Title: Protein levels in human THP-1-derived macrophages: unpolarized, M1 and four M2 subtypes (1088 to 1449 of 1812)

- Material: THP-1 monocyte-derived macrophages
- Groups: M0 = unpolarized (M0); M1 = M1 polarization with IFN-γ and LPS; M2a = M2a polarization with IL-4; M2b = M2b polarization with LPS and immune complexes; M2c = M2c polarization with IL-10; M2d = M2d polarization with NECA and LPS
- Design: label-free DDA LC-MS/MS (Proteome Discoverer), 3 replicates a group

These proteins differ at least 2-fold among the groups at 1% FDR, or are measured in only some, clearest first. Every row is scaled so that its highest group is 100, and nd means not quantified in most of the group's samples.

Gene name	Description	M0	M1	M2a	M2b	M2c	M2d
MMGT1	ER membrane protein complex subunit 5	34	40	100	72	73	79
FRG1	Protein FRG1	100	32	20	21	40	16
ARHGAP4	Rho GTPase-activating protein 4	100	36	51	81	73	46
CYP19A1	Aromatase	100	nd	93	26	23	21
TBXAS1	Thromboxane-A synthase	15	65	91	100	82	82
POTEJ	POTE ankyrin domain family member J	19	25	66	64	100	32
NAGA	Alpha-N-acetylgalactosaminidase	100	35	59	58	59	77
VRK1	Serine/threonine-protein kinase VRK1	100	40	30	28	42	34
LIG3	DNA ligase 3	100	26	41	31	33	25
MAFG	Transcription factor MafG	100	59	24	80	62	93
YIF1B	Protein YIF1B	35	64	70	94	68	100
CYB5R4	Cytochrome b5 reductase 4	29	95	72	95	33	100
SP100	Nuclear autoantigen Sp-100	30	100	33	56	39	58
NOP16	Nucleolar protein 16	81	100	76	63	30	41
COMMD1	COMM domain-containing protein 1	20	nd	nd	98	68	100
TPST2	Protein-tyrosine sulfotransferase 2	24	38	57	47	100	46
FLOT2	Flotillin-2	100	19	79	34	31	13
ZC3H13	Zinc finger CCCH domain-containing protein 13	100	27	61	40	16	48
APOBEC3G	DNA dC->dU-editing enzyme APOBEC-3G	21	100	26	20	42	23
SZRD1	SUZ RNA-binding domain-containing	26	100	65	89	58	94
DMXL2	DmX-like protein 2	100	22	nd	87	nd	nd
MINPP1	Multiple inositol polyphosphate phosphatase 1	21	nd	100	73	47	87
DNAJC1	DnaJ homolog subfamily C member 1	100	51	34	21	39	35
ACY1	Aminoacylase-1	91	27	100	58	66	58
MBD1	Methyl-CpG-binding domain protein 1	100	14	58	39	45	15
WDFY1	WD repeat and FYVE domain-containing protein 1	91	100	52	55	40	58
HTT	Huntingtin	57	29	68	69	100	81
STT3B	Dolichyl-diphosphooligosaccharide--protein glycosyltransferase subunit STT3B	54	50	55	100	71	46
HMGB3	High mobility group protein B3	100	58	49	42	44	51
SUPT16H	FACT complex subunit SPT16	100	71	68	46	63	50
COG8	Conserved oligomeric Golgi complex subunit 8	19	75	78	nd	86	100
DAP	Death-associated protein 1	100	74	23	33	nd	57
CNPY3	Protein canopy homolog 3	100	65	46	52	60	42
AHCYL1	S-adenosylhomocysteine hydrolase-like protein 1	53	19	100	69	88	76
TWSG1	Twisted gastrulation protein homolog 1	100	76	39	21	16	nd
GATAD2A	Transcriptional repressor p66-alpha	100	16	82	52	100	87
PPIC	Peptidyl-prolyl cis-trans isomerase C	48	20	100	72	67	72
TUBAL3	Tubulin alpha chain-like 3	100	28	48	49	42	36
SMS	Spermine synthase	42	86	89	100	86	85
SLC33A1	Acetyl-coenzyme A transporter 1	86	30	73	55	85	100
PES1	Pescadillo homolog	76	48	100	81	89	85
EBNA1BP2	Probable rRNA-processing protein EBP2	100	39	67	46	50	52
RTN1	Reticulon-1	39	79	75	85	92	100
UPF3B	Regulator of nonsense transcripts 3B	100	86	18	75	28	38
CLEC3B	Tetranectin	32	60	nd	27	20	100
ATL3	Atlastin-3	61	95	52	90	48	100
UAP1	UDP-N-acetylhexosamine pyrophosphorylase	39	100	62	17	43	38
ZYX	Zyxin	56	55	96	51	100	47
NUCB2	Nucleobindin-2	100	66	59	44	62	48
UTRN	Utrophin	92	56	70	20	100	41
SYK	Tyrosine-protein kinase SYK	100	87	47	48	59	57
RNASEL	2-5A-dependent ribonuclease	45	61	30	64	69	100
NDUFS8	NADH dehydrogenase [ubiquinone] iron-sulfur protein 8, mitochondrial	100	35	55	47	65	62
ELP2	Elongator complex protein 2	100	25	35	46	52	47
DERPC	Decreased expression in renal and prostate cancer protein	92	29	50	33	100	30
DHRS9	Dehydrogenase/reductase SDR family member 9	100	50	51	59	15	74
MGST1	Microsomal glutathione S-transferase 1	61	100	36	53	56	71
SRFBP1	Serum response factor-binding protein 1	30	82	78	80	69	100
UBTF	Nucleolar transcription factor 1	100	24	82	42	66	56
RALB	Ras-related protein Ral-B	46	100	65	53	57	53
ILK	Scaffold protein ILK	55	49	91	91	100	82
FXR2	RNA-binding protein FXR2	13	46	100	39	34	49
RAF1	RAF proto-oncogene serine/threonine-protein kinase	39	54	72	100	75	94
TSC22D4	TSC22 domain family protein 4	37	73	30	97	100	90
USP16	Ubiquitin carboxyl-terminal hydrolase 16	83	100	nd	74	73	18
ATG3	Ubiquitin-like-conjugating enzyme ATG3	46	100	46	55	45	48
ISOC2	Isochorismatase domain-containing protein 2	100	31	41	23	25	18
KCTD10	BTB/POZ domain-containing adapter for CUL3-mediated RhoA degradation protein 3	100	nd	34	16	nd	nd
CRTAP	Cartilage-associated protein	100	42	59	44	81	45
BLOC1S4	Biogenesis of lysosome-related organelles complex 1 subunit 4	23	91	100	61	66	69
TPT1	Translationally-controlled tumor protein	46	89	98	100	88	95
CYB5R3	NADH-cytochrome b5 reductase 3	46	89	94	100	78	100
PDPK1	3-phosphoinositide-dependent protein kinase 1	48	24	23	26	100	41
NUBP2	Cytosolic Fe-S cluster assembly factor NUBP2	25	85	77	100	64	75
P2RX4	P2X purinoceptor 4	30	72	nd	29	100	22
IGSF8	Immunoglobulin superfamily member 8	34	24	39	100	36	51
SLIRP	SRA stem-loop-interacting RNA-binding protein, mitochondrial	100	48	73	54	65	45
LIMK1	LIM domain kinase 1	72	46	100	55	71	23
TRIP12	E3 ubiquitin-protein ligase TRIP12	61	36	45	100	58	91
PDLIM1	PDZ and LIM domain protein 1	100	84	51	56	38	59
H2BC18	Histone H2B type 2-F	100	82	50	62	62	69
LANCL1	Glutathione S-transferase LANCL1	66	100	77	64	37	58
HSP90AA4P	Putative heat shock protein HSP 90-alpha A4	100	35	54	48	29	27
CTNNA1	Catenin alpha-1	37	37	44	100	60	99
HARS2	Histidine--tRNA ligase, mitochondrial	52	26	53	35	57	100
GMPPA	Mannose-1-phosphate guanylyltransferase regulatory subunit alpha	100	42	34	26	36	32
FAM20C	Extracellular serine/threonine protein kinase FAM20C	33	27	100	15	52	21
NLN	Neurolysin, mitochondrial	61	100	93	92	59	29
YPEL5	Protein yippee-like 5	31	21	100	100	51	66
FN3KRP	Ketosamine-3-kinase	75	25	67	38	100	100
PLA2G4A	Cytosolic phospholipase A2	21	42	100	35	48	39
SMARCC1	SWI/SNF complex subunit SMARCC1	100	30	58	51	48	47
GLG1	Golgi apparatus protein 1	86	42	77	69	100	69
NIBAN1	Protein Niban 1	53	100	65	44	59	48
SETD7	Histone-lysine N-methyltransferase SETD7	16	nd	24	89	100	80
STK38	Serine/threonine-protein kinase 38	25	100	41	44	52	43
MICOS13	MICOS complex subunit MIC13	30	72	56	100	41	62
ARSA	Arylsulfatase A	38	nd	61	45	100	34
CTNND1	Catenin delta-1	37	53	86	61	100	63
TBCD	Tubulin-specific chaperone D	100	56	46	27	45	57
ISOC1	Isochorismatase domain-containing protein 1	41	100	44	45	40	45
PPP6R3	Serine/threonine-protein phosphatase 6 regulatory subunit 3	27	27	34	100	24	70
ITGA4	Integrin alpha-4	44	82	76	77	100	78
FDFT1	Squalene synthase	100	58	73	36	36	35
PDLIM4	PDZ and LIM domain protein 4	100	58	57	34	50	34
NCF4	Neutrophil cytosol factor 4	56	100	40	66	33	45
ATG12	Ubiquitin-like protein ATG12	44	18	66	17	100	70
CHRAC1	Chromatin accessibility complex protein 1	100	31	26	27	28	25
MRPS10	Small ribosomal subunit protein uS10m	16	nd	nd	nd	100	77
CRYZL1	Quinone oxidoreductase-like protein 1	63	100	43	30	19	34
POMK	Protein O-mannose kinase	19	nd	91	65	100	nd
PAPSS1	Bifunctional 3'-phosphoadenosine 5'-phosphosulfate synthase 1	49	39	45	100	53	80
NDUFB3	NADH dehydrogenase [ubiquinone] 1 beta subcomplex subunit 3	100	28	27	36	28	37
RCOR3	REST corepressor 3	100	18	80	32	nd	57
ARRB1	Beta-arrestin-1	42	65	80	90	85	100
NT5DC1	5'-nucleotidase domain-containing protein 1	28	25	26	89	100	78
USP8	Ubiquitin carboxyl-terminal hydrolase 8	95	43	97	100	99	89
NCLN	BOS complex subunit NCLN	52	32	36	100	50	43
NCK2	Cytoplasmic protein NCK2	36	40	43	24	100	46
FGF2	Fibroblast growth factor 2	15	64	27	98	32	100
IREB2	Iron-responsive element-binding protein 2	37	91	56	100	37	71
NDUFS6	NADH dehydrogenase [ubiquinone] iron-sulfur protein 6, mitochondrial	100	21	34	35	26	53
LRCH3	DISP complex protein LRCH3	100	83	56	83	31	92
WIZ	Protein Wiz	100	nd	17	nd	nd	nd
SNX3	Sorting nexin-3	76	45	84	64	100	63
MRPS27	Small ribosomal subunit protein mS27	86	26	92	74	100	79
BRAT1	Integrator complex assembly factor BRAT1	100	nd	17	19	22	21
PI4K2A	Phosphatidylinositol 4-kinase type 2-alpha	78	47	100	42	63	36
IGFLR1	IGF-like family receptor 1	17	100	24	24	65	33
MARK3	MAP/microtubule affinity-regulating kinase 3	29	51	42	86	76	100
TRAF3IP3	TRAF3-interacting JNK-activating modulator	83	100	31	47	57	63
CHEK2	Serine/threonine-protein kinase Chk2	23	18	16	26	100	68
GTF3C5	General transcription factor 3C polypeptide 5	33	48	41	80	48	100
LAT	Linker for activation of T-cells family member 1	nd	100	28	45	23	57
CHD1L	Chromodomain-helicase-DNA-binding protein 1-like	100	nd	nd	nd	18	nd
SEC24A	Protein transport protein Sec24A	40	100	44	62	38	60
CHUK	Inhibitor of nuclear factor kappa-B kinase subunit alpha	29	100	68	69	54	78
HDLBP	Vigilin	74	49	100	77	89	73
ARL8B	ADP-ribosylation factor-like protein 8B	50	100	62	70	64	75
MOB2	MOB kinase activator 2	100	47	21	nd	82	74
AGPAT1	1-acyl-sn-glycerol-3-phosphate acyltransferase alpha	23	90	53	100	77	66
SLC38A1	Sodium-coupled neutral amino acid symporter 1	100	51	45	nd	72	21
PPM1L	Protein phosphatase 1L	100	20	96	43	98	31
MTA2	Metastasis-associated protein MTA2	100	47	50	59	52	48
NIPSNAP3A	Protein NipSnap homolog 3A	23	100	22	59	61	89
PTPN9	Tyrosine-protein phosphatase non-receptor type 9	55	35	33	78	100	85
DAXX	Death domain-associated protein 6	23	31	16	16	100	88
NDUFS5	NADH dehydrogenase [ubiquinone] iron-sulfur protein 5	79	62	58	87	40	100
FCER2	Low affinity immunoglobulin epsilon Fc receptor	100	nd	22	nd	nd	nd
NCAPG	Condensin complex subunit 3	100	27	45	27	24	23
PHLDA1	Pleckstrin homology-like domain family A member 1	100	62	39	35	71	25
ORC2	Origin recognition complex subunit 2	20	22	50	100	85	74
SOWAHD	Ankyrin repeat domain-containing protein SOWAHD	100	nd	nd	20	nd	23
RAP1GDS1	Rap1 GTPase-GDP dissociation stimulator 1	54	51	100	45	73	51
PPA1	Inorganic pyrophosphatase	44	100	55	49	49	51
GTPBP1	GTP-binding protein 1	47	100	52	32	45	48
WAS	Actin nucleation-promoting factor WAS	69	100	76	47	72	47
CEP152	Centrosomal protein of 152 kDa	17	100	89	83	50	88
COMMD8	COMM domain-containing protein 8	91	67	28	22	100	36
ACOT9	Acyl-coenzyme A thioesterase 9, mitochondrial	38	88	41	71	56	100
FAM20B	Glycosaminoglycan xylosylkinase	100	30	nd	nd	nd	nd
ASL	Argininosuccinate lyase	33	34	77	82	97	100
ITPR2	Inositol 1,4,5-trisphosphate-gated calcium channel ITPR2	nd	52	18	100	31	76
TWF2	Twinfilin-2	47	58	100	94	87	71
VPS4B	Vacuolar protein sorting-associated protein 4B	46	54	100	53	44	52
MAPK3	Mitogen-activated protein kinase 3	26	55	46	85	46	100
RBM12B	RNA-binding protein 12B	100	87	56	51	33	36
UBAC1	Ubiquitin-associated domain-containing protein 1	100	72	67	68	42	25
TMED1	Transmembrane emp24 domain-containing protein 1	33	66	74	69	100	36
GSTK1	Glutathione S-transferase kappa 1	72	87	100	50	88	57
MRPS7	Small ribosomal subunit protein uS7m	100	38	82	64	48	48
LZIC	Protein LZIC	74	56	100	48	87	45
CLEC5A	C-type lectin domain family 5 member A	32	nd	nd	20	nd	100
PLOD1	Procollagen-lysine,2-oxoglutarate 5-dioxygenase 1	41	35	92	61	100	56
COX7A2L	Cytochrome c oxidase subunit 7A2-like, mitochondrial	100	29	32	67	38	73
TUBB2A	Tubulin beta-2A chain	41	38	24	nd	43	100
RNGTT	mRNA-capping enzyme	100	38	58	66	27	46
GTF2F2	General transcription factor IIF subunit 2	100	63	46	58	23	61
ATXN10	Ataxin-10	79	46	80	55	100	54
RAB4B	Ras-related protein Rab-4B	59	100	18	37	56	56
SEC16A	Protein transport protein Sec16A	52	81	100	36	32	35
MT-ND4	NADH-ubiquinone oxidoreductase chain 4	100	37	27	33	28	47
RNASEH2A	Ribonuclease H2 subunit A	100	40	49	25	32	33
LYPLA2	Acyl-protein thioesterase 2	45	82	100	100	89	90
DDX28	Probable ATP-dependent RNA helicase DDX28	100	nd	20	nd	23	nd
CBX5	Chromobox protein homolog 5	100	45	53	44	47	42
PIH1D1	PIH1 domain-containing protein 1	100	46	37	34	41	19
VCPIP1	Deubiquitinating protein VCPIP1	56	81	44	57	67	100
PCCA	Propionyl-CoA carboxylase alpha chain, mitochondrial	24	21	42	23	67	100
RBM42	RNA-binding protein 42	100	22	27	18	19	22
SERF2	Small EDRK-rich factor 2	88	33	73	58	100	80
FBXL18	F-box/LRR-repeat protein 18	100	37	68	26	62	26
MIER1	Mesoderm induction early response protein 1	100	36	nd	20	18	31
ARHGAP12	Rho GTPase-activating protein 12	18	100	42	62	27	35
MADD	MAP kinase-activating death domain protein	100	26	92	95	63	37
MAD2L1	Mitotic spindle assembly checkpoint protein MAD2A	100	39	52	39	78	36
MTHFD1L	Monofunctional C1-tetrahydrofolate synthase, mitochondrial	100	49	91	62	88	61
CDK2AP1	Cyclin-dependent kinase 2-associated protein 1	100	34	52	40	46	22
NUCB1	Nucleobindin-1	39	70	72	63	100	64
UBE2I	SUMO-conjugating enzyme UBC9	100	60	73	47	66	48
XRN1	5'-3' exoribonuclease 1	22	100	33	46	19	36
MOV10	Helicase MOV-10	65	60	70	37	100	48
GBE1	1,4-alpha-glucan-branching enzyme	47	69	65	94	61	100
RAB8A	Ras-related protein Rab-8A	41	77	70	100	81	89
CHMP5	Charged multivesicular body protein 5	59	100	59	69	44	75
ATP6V1D	V-type proton ATPase subunit D	39	100	90	91	76	94
GPAT4	Glycerol-3-phosphate acyltransferase 4	37	69	65	100	81	87
DYNLL2	Dynein light chain 2, cytoplasmic	100	86	33	88	64	91
USP11	Ubiquitin carboxyl-terminal hydrolase 11	73	47	46	68	19	100
CSNK1G2	Casein kinase I isoform gamma-2	66	57	37	27	100	28
PNN	Pinin	100	53	47	58	54	55
CLASP2	CLIP-associating protein 2	100	24	53	52	39	23
TSR1	Pre-rRNA-processing protein TSR1 homolog	100	27	34	35	55	23
CUL1	Cullin-1	69	100	55	45	39	44
GABARAPL2	Gamma-aminobutyric acid receptor-associated protein-like 2	100	37	63	67	36	38
GCA	Grancalcin	73	100	38	37	65	40
LAMP3	Lysosome-associated membrane glycoprotein 3	19	100	54	33	55	nd
ENO2	Gamma-enolase	22	96	79	76	31	100
PCID2	PCI domain-containing protein 2	100	41	46	53	38	36
GLUD2	Glutamate dehydrogenase 2, mitochondrial	66	49	100	52	71	22
SLC30A7	Zinc transporter 7	47	100	31	69	79	72
SAP30BP	SAP30-binding protein	26	33	19	100	88	94
ATP5MJ	ATP synthase F(0) complex subunit j, mitochondrial	100	94	46	48	70	43
NDUFB7	NADH dehydrogenase [ubiquinone] 1 beta subcomplex subunit 7	100	26	33	43	48	47
MROH1	Maestro heat-like repeat-containing protein family member 1	64	33	100	82	94	69
FASTKD2	FAST kinase domain-containing protein 2, mitochondrial	100	78	22	53	41	49
UBE2E1	Ubiquitin-conjugating enzyme E2 E1	100	38	nd	33	nd	21
PTPN12	Tyrosine-protein phosphatase non-receptor type 12	47	100	91	98	69	98
B4GALT1	Beta-1,4-galactosyltransferase 1	24	90	35	95	74	100
GOLGA7	Golgin subfamily A member 7	77	29	100	69	32	20
F11R	Junctional adhesion molecule A	58	26	100	30	55	26
TSPYL5	Testis-specific Y-encoded-like protein 5	75	35	100	98	98	93
THOC5	THO complex subunit 5	100	44	75	39	59	43
DNAJB6	DnaJ homolog subfamily B member 6	40	38	28	100	31	58
PSMG1	Proteasome assembly chaperone 1	100	30	49	46	46	40
RNF20	E3 ubiquitin-protein ligase BRE1A	100	20	28	43	54	73
PTMA	Prothymosin alpha	100	45	47	32	56	35
LMAN2L	VIP36-like protein	51	45	29	43	100	25
RABGAP1L	Rab GTPase-activating protein 1-like	86	59	100	57	77	35
ST3GAL1	CMP-N-acetylneuraminate-beta-galactosamide-alpha-2,3-sialyltransferase 1	100	39	44	60	52	25
TMEM165	Putative divalent cation/proton antiporter TMEM165	39	20	26	43	100	49
RGS10	Regulator of G-protein signaling 10	47	34	43	61	100	48
CMAS	N-acylneuraminate cytidylyltransferase	44	76	58	100	65	82
SASH3	SAM and SH3 domain-containing protein 3	61	30	100	25	54	66
STRIP1	Striatin-interacting protein 1	35	37	61	77	72	100
HIVEP3	Transcription factor HIVEP3	100	28	68	88	78	39
DNAJC10	DnaJ homolog subfamily C member 10	40	46	100	74	94	82
DHX36	ATP-dependent DNA/RNA helicase DHX36	36	64	100	90	96	85
COA7	Cytochrome c oxidase assembly factor 7	100	42	36	33	37	60
RIN1	Ras and Rab interactor 1	20	nd	100	51	77	43
BZW2	eIF5-mimic protein 1	100	44	82	57	74	57
LIMD1	LIM domain-containing protein 1	24	40	30	43	65	100
DNAJC21	DnaJ homolog subfamily C member 21	28	95	100	79	50	83
RCOR1	REST corepressor 1	88	100	32	24	29	39
ASH2L	Set1/Ash2 histone methyltransferase complex subunit ASH2	74	100	20	39	69	nd
POLDIP2	Polymerase delta-interacting protein 2	71	42	74	100	64	100
NOTCH2	Neurogenic locus notch homolog protein 2	29	78	67	100	76	46
HK3	Hexokinase-3	100	31	21	47	24	26
CAPZA2	F-actin-capping protein subunit alpha-2	49	70	65	88	100	80
GNB4	Guanine nucleotide-binding protein subunit beta-4	21	100	31	33	48	38
SCARB1	Scavenger receptor class B member 1	100	nd	43	nd	54	nd
CYBA	Cytochrome b-245 light chain	43	60	35	83	100	89
RIPK1	Receptor-interacting serine/threonine-protein kinase 1	100	30	21	38	19	nd
HSD11B1	11-beta-hydroxysteroid dehydrogenase 1	100	74	30	53	68	77
EPB41L2	Band 4.1-like protein 2	63	100	79	75	50	87
MAN1A1	Mannosyl-oligosaccharide 1,2-alpha-mannosidase IA	94	67	100	29	65	54
MAX	Protein max	100	51	31	73	26	23
POMP	Proteasome maturation protein	100	nd	33	69	29	43
EIF4G3	Eukaryotic translation initiation factor 4 gamma 3	100	35	55	47	47	48
PDLIM2	PDZ and LIM domain protein 2	32	42	50	49	78	100
NDUFB6	NADH dehydrogenase [ubiquinone] 1 beta subcomplex subunit 6	77	29	89	37	100	62
INTS3	Integrator complex subunit 3	100	73	59	89	88	32
TACC2	Transforming acidic coiled-coil-containing protein 2	100	28	63	nd	91	nd
SLC25A13	Electrogenic aspartate/glutamate antiporter SLC25A13, mitochondrial	68	54	43	80	62	100
CAMK2G	Calcium/calmodulin-dependent protein kinase type II subunit gamma	42	45	69	27	100	44
ACTL6A	Actin-like protein 6A	100	58	48	53	47	59
C11orf98	Uncharacterized protein C11orf98	56	80	100	50	72	49
AIF1	Allograft inflammatory factor 1	40	100	50	68	42	58
PCK2	Phosphoenolpyruvate carboxykinase [GTP], mitochondrial	65	100	45	43	56	61
UNC93B1	Protein unc-93 homolog B1	49	82	44	100	99	84
GGCT	Gamma-glutamylcyclotransferase	68	100	70	54	45	52
TGOLN2	Trans-Golgi network integral membrane protein 2	91	32	69	28	100	52
HNRNPLL	Heterogeneous nuclear ribonucleoprotein L-like	100	47	62	54	57	44
UGCG	Ceramide glucosyltransferase	30	100	nd	100	21	22
DUS3L	tRNA-dihydrouridine(47) synthase [NAD(P)(+)]-like	100	22	54	49	42	56
SRSF4	Serine/arginine-rich splicing factor 4	100	80	53	41	31	37
ZEB2	Zinc finger E-box-binding homeobox 2	100	38	22	85	nd	67
AK1	Adenylate kinase isoenzyme 1	42	63	100	53	78	71
VAV1	Proto-oncogene vav	48	65	49	86	63	100
WDR43	WD repeat-containing protein 43	75	31	100	86	51	38
MRPL23	Large ribosomal subunit protein uL23m	100	75	38	32	62	37
SLC25A24	Mitochondrial adenyl nucleotide antiporter SLC25A24	47	95	55	81	72	100
PLOD3	Multifunctional procollagen lysine hydroxylase and glycosyltransferase LH3	66	46	88	74	100	79
EXOSC8	Exosome complex component RRP43	100	57	37	38	56	41
TRIM33	E3 ubiquitin-protein ligase TRIM33	100	76	30	34	34	55
DAP3	Small ribosomal subunit protein mS29	99	42	91	93	100	79
PIEZO1	Piezo-type mechanosensitive ion channel component 1	100	nd	43	nd	56	27
ATXN7L3B	Ataxin-7-like protein 3B	21	100	47	84	88	55
DYNLRB1	Dynein light chain roadblock-type 1	44	56	87	100	100	88
MESD	LRP chaperone MESD	54	53	81	49	100	52
LRRC8C	Volume-regulated anion channel subunit LRRC8C	100	40	93	20	59	50
RBM17	Splicing factor 45	100	44	42	47	42	43
SCAMP1	Secretory carrier-associated membrane protein 1	77	21	64	47	91	100
ARIH2	E3 ubiquitin-protein ligase ARIH2	59	23	100	99	86	49
SERINC1	Serine incorporator 1	57	21	23	39	100	91
OVCA2	Esterase OVCA2	23	45	91	92	100	70
PPP1R12A	Protein phosphatase 1 regulatory subunit 12A	48	100	48	64	53	63
MBOAT7	Membrane-bound acylglycerophosphatidylinositol O-acyltransferase MBOAT7	33	52	57	100	63	76
PTPN2	Tyrosine-protein phosphatase non-receptor type 2	78	100	28	91	56	81
NOTCH1	Neurogenic locus notch homolog protein 1	44	100	nd	64	57	53
OSBPL5	Oxysterol-binding protein-related protein 5	nd	40	80	80	87	100
RASGRP2	RAS guanyl-releasing protein 2	100	60	25	44	59	43
SNX18	Sorting nexin-18	43	30	68	41	100	58
PEX11B	Peroxisomal membrane protein 11B	100	97	35	67	55	99
BAG2	BAG family molecular chaperone regulator 2	100	68	60	36	55	45
GNPNAT1	Glucosamine 6-phosphate N-acetyltransferase	49	59	39	69	30	100
SPRYD4	SPRY domain-containing protein 4	26	48	100	67	65	69
ACAA1	3-ketoacyl-CoA thiolase, peroxisomal	47	100	93	27	52	60
CD33	Myeloid cell surface antigen CD33	69	21	36	22	100	67
PARN	Poly(A)-specific ribonuclease PARN	100	52	66	26	70	34
VPS33A	Vacuolar protein sorting-associated protein 33A	31	84	63	91	61	100
DHCR7	7-dehydrocholesterol reductase	100	80	44	62	64	44
PRPF6	Pre-mRNA-processing factor 6	100	46	52	57	69	58
ATL2	Atlastin-2	100	28	41	47	31	36
LYST	Lysosomal-trafficking regulator	100	45	23	21	45	44
CAP2	Adenylyl cyclase-associated protein 2	nd	100	nd	93	25	39
TSG101	Tumor susceptibility gene 101 protein	66	48	100	69	34	93
NEU1	Sialidase-1	82	42	59	100	60	47
TST	Thiosulfate sulfurtransferase	66	56	100	27	77	46
HSPBP1	Hsp70-binding protein 1	32	42	49	50	77	100
SLC66A2	Solute carrier family 66 member 2	100	60	58	59	55	44
RBM28	RNA-binding protein 28	100	35	49	51	65	51
PSMB3	Proteasome subunit beta type-3	47	100	62	72	73	80
SLC25A19	Mitochondrial thiamine pyrophosphate carrier	65	100	33	61	59	79
DNAJA1	DnaJ homolog subfamily A member 1	67	85	100	93	48	66
WTAP	Pre-mRNA-splicing regulator WTAP	46	100	42	33	27	59
ELOVL5	Very long chain fatty acid elongase 5	46	36	97	100	68	70
SLC1A5	Neutral amino acid transporter B(0)	100	67	54	61	47	56
EPS8	Epidermal growth factor receptor kinase substrate 8	100	42	67	41	37	33
SPRED1	Sprouty-related, EVH1 domain-containing protein 1	nd	nd	100	nd	87	24
TMEM263	Transmembrane protein 263	35	40	50	83	58	100
RABGGTB	Geranylgeranyl transferase type-2 subunit beta	47	61	100	97	61	95
DES	Desmin	nd	32	88	32	100	39
MRPS31	Small ribosomal subunit protein mS31	100	26	80	99	79	60
DHX8	ATP-dependent RNA helicase DHX8	100	26	38	53	32	35
NT5C2	Cytosolic purine 5'-nucleotidase	44	100	66	74	55	64
TXNDC9	Thioredoxin domain-containing protein 9	56	33	86	72	92	100
CDK4	Cyclin-dependent kinase 4	nd	nd	100	27	29	74
PPP1R12C	Protein phosphatase 1 regulatory subunit 12C	27	44	92	79	82	100
HAGH	Hydroxyacylglutathione hydrolase, mitochondrial	51	66	88	47	100	76
DHCR24	Delta(24)-sterol reductase	100	71	84	48	86	43
SBDS	Ribosome maturation protein SBDS	49	57	71	78	72	100
POGZ	Pogo transposable element with ZNF domain	98	51	24	54	45	100
BMS1	Ribosome biogenesis protein BMS1 homolog	100	69	86	65	29	30
ZNF281	Zinc finger protein 281	100	35	34	40	41	85
PDS5B	Sister chromatid cohesion protein PDS5 homolog B	100	52	32	45	38	50
ARID4B	AT-rich interactive domain-containing protein 4B	100	39	38	56	57	49
RHOT1	Mitochondrial Rho GTPase 1	27	90	92	100	75	100
GALNT7	N-acetylgalactosaminyltransferase 7	75	23	100	34	83	28
GMFG	Glia maturation factor gamma	100	69	65	47	68	51
ATP6AP2	Renin receptor	52	25	94	59	100	44
CNST	Consortin	99	100	27	69	33	nd